Title: Polar metabolites in human K562 cells under folate depletion, SHIN1 or AICAR

K562 is a human chronic myeloid leukaemia line with erythroid features, used here as a model of erythroid progenitors. Cells were grown for 48 h in standard high-folate medium, in a low-folate medium, or in high-folate medium with either SHIN1, an inhibitor of the serine hydroxymethyltransferases SHMT1 and SHMT2 that supply one-carbon units to folate metabolism, or AICAR, a purine-synthesis intermediate whose formylation needs a folate cofactor. Polar metabolites were then measured by targeted HILIC LC-MS. The study found that folate depletion, SHIN1 and AICAR all push erythroid cells towards differentiation. This effect runs through protein kinase C rather than AMPK, the kinase AICAR is usually taken to act through.

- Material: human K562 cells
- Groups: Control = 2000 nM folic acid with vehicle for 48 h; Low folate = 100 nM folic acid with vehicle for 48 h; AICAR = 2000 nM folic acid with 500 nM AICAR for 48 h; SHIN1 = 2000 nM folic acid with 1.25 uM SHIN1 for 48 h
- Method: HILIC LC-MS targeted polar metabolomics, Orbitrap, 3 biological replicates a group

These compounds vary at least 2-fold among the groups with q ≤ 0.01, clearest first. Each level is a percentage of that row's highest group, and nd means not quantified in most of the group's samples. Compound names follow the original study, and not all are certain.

AICAR: Control = 2, Low folate = 17, AICAR = 100, SHIN1 = 13; Hypoxanthine: Control = 2, Low folate = 2, AICAR = 100, SHIN1 = 2; Orotic acid: Control = 15, Low folate = 4, AICAR = 100, SHIN1 = 3; Glycerophosphocholine: Control = 100, Low folate = 46, AICAR = 7, SHIN1 = 12; PRPP: Control = 15, Low folate = 98, AICAR = 4, SHIN1 = 100; UDP-N-acetylglucosamine: Control = 100, Low folate = 74, AICAR = 10, SHIN1 = 42; Ribose 1-phosphate: Control = 17, Low folate = 73, AICAR = 8, SHIN1 = 100; Cystathionine: Control = 67, Low folate = 100, AICAR = 10, SHIN1 = 23; Phosphoethanolamine: Control = 12, Low folate = 16, AICAR = 52, SHIN1 = 100; UDP: Control = 88, Low folate = 100, AICAR = 12, SHIN1 = 72; UMP: Control = 98, Low folate = 98, AICAR = 12, SHIN1 = 100; Serine: Control = 17, Low folate = 59, AICAR = 41, SHIN1 = 100; Sedoheptulose 7-phosphate: Control = 36, Low folate = 30, AICAR = 100, SHIN1 = 18; Carbamoylaspartic acid: Control = 47, Low folate = 24, AICAR = 100, SHIN1 = 19; UTP: Control = 60, Low folate = 100, AICAR = 14, SHIN1 = 44; Dihydroxyacetone phosphate: Control = 100, Low folate = 43, AICAR = 33, SHIN1 = 17; S-Adenosylhomocysteine: Control = 39, Low folate = 34, AICAR = 100, SHIN1 = 24; Succinic acid: Control = 100, Low folate = 54, AICAR = 25, SHIN1 = 42; Fructose 6-phosphate or Glucose 1-phosphate: Control = 48, Low folate = 43, AICAR = 100, SHIN1 = 27; 3-Phosphoglyceric acid: Control = 100, Low folate = 81, AICAR = 27, SHIN1 = 53; Glucose 6-phosphate: Control = 40, Low folate = 41, AICAR = 100, SHIN1 = 27; 6-Phosphogluconic acid: Control = 100, Low folate = 60, AICAR = 60, SHIN1 = 26; Inosine: Control = 21, Low folate = 18, AICAR = 100, SHIN1 = 20.
Phosphoenolpyruvic acid: Control = 100, Low folate = 79, AICAR = 24, SHIN1 = 46; Fumaric acid: Control = 100, Low folate = 63, AICAR = 28, SHIN1 = 38; dATP: Control = 100, Low folate = 85, AICAR = 70, SHIN1 = 19; Argininosuccinic acid: Control = 100, Low folate = 76, AICAR = 27, SHIN1 = 61; Malic acid: Control = 100, Low folate = 66, AICAR = 34, SHIN1 = 41; GABA: Control = 30, Low folate = 30, AICAR = 31, SHIN1 = 100; Glycerol 3-phosphate: Control = 100, Low folate = 72, AICAR = 46, SHIN1 = 29; CAR 2:0: Control = 43, Low folate = 53, AICAR = 100, SHIN1 = 28; CTP: Control = 72, Low folate = 100, AICAR = 18, SHIN1 = 39; 2,3-Bisphosphoglyceric acid: Control = 100, Low folate = 90, AICAR = 27, SHIN1 = 46; Phosphocholine: Control = 76, Low folate = 73, AICAR = 100, SHIN1 = 37; N-Acetylglutamic acid: Control = 100, Low folate = 79, AICAR = 53, SHIN1 = 30; Lysine: Control = 31, Low folate = 49, AICAR = 100, SHIN1 = 86; Alanine: Control = 25, Low folate = 28, AICAR = 35, SHIN1 = 100; Glucose: Control = 26, Low folate = 46, AICAR = 100, SHIN1 = 69; IMP: Control = 65, Low folate = 68, AICAR = 100, SHIN1 = 34; Histidine: Control = 37, Low folate = 69, AICAR = 100, SHIN1 = 81; Fructose 1,6-bisphosphate: Control = 100, Low folate = 69, AICAR = 36, SHIN1 = 68; Creatine: Control = 41, Low folate = 53, AICAR = 87, SHIN1 = 100; Betaine: Control = 34, Low folate = 57, AICAR = 76, SHIN1 = 100; Glycine: Control = 68, Low folate = 46, AICAR = 100, SHIN1 = 35; 5'-Methylthioadenosine: Control = 100, Low folate = 90, AICAR = 55, SHIN1 = 38; CDP-choline: Control = 29, Low folate = 25, AICAR = 44, SHIN1 = 100.
Aspartic acid: Control = 44, Low folate = 63, AICAR = 92, SHIN1 = 100; CDP: Control = 100, Low folate = 94, AICAR = 23, SHIN1 = 65; Cystine: Control = 23, Low folate = 22, AICAR = 66, SHIN1 = 100; Ornithine: Control = 40, Low folate = 39, AICAR = 100, SHIN1 = 65; GDP: Control = 100, Low folate = 62, AICAR = 58, SHIN1 = 40; ATP: Control = 100, Low folate = 99, AICAR = 92, SHIN1 = 33; CAR 4:0: Control = 100, Low folate = 98, AICAR = 73, SHIN1 = 45; CAR 3:0: Control = 99, Low folate = 99, AICAR = 47, SHIN1 = 100; ADP: Control = 100, Low folate = 74, AICAR = 89, SHIN1 = 40; N-Formylmethionine: Control = 100, Low folate = 80, AICAR = 61, SHIN1 = 42; GTP: Control = 100, Low folate = 99, AICAR = 82, SHIN1 = 35; Pantothenic acid: Control = 53, Low folate = 48, AICAR = 100, SHIN1 = 51; Cysteic acid: Control = 49, Low folate = 75, AICAR = 49, SHIN1 = 100; 3-Methyl-2-oxopentanoic acid: Control = 100, Low folate = 50, AICAR = 44, SHIN1 = 56.

PRPP is near its highest in low-folate and SHIN1-treated cells, and AICAR is above control in both, as expected if folate-dependent steps of purine synthesis slow down. Serine peaks with SHIN1, which blocks its conversion to glycine. Cells given AICAR show high AICAR, hypoxanthine and inosine alongside raised orotate and carbamoylaspartate but low UMP, UDP and UTP, a pattern consistent with the known inhibition of UMP synthesis by AICAR metabolites.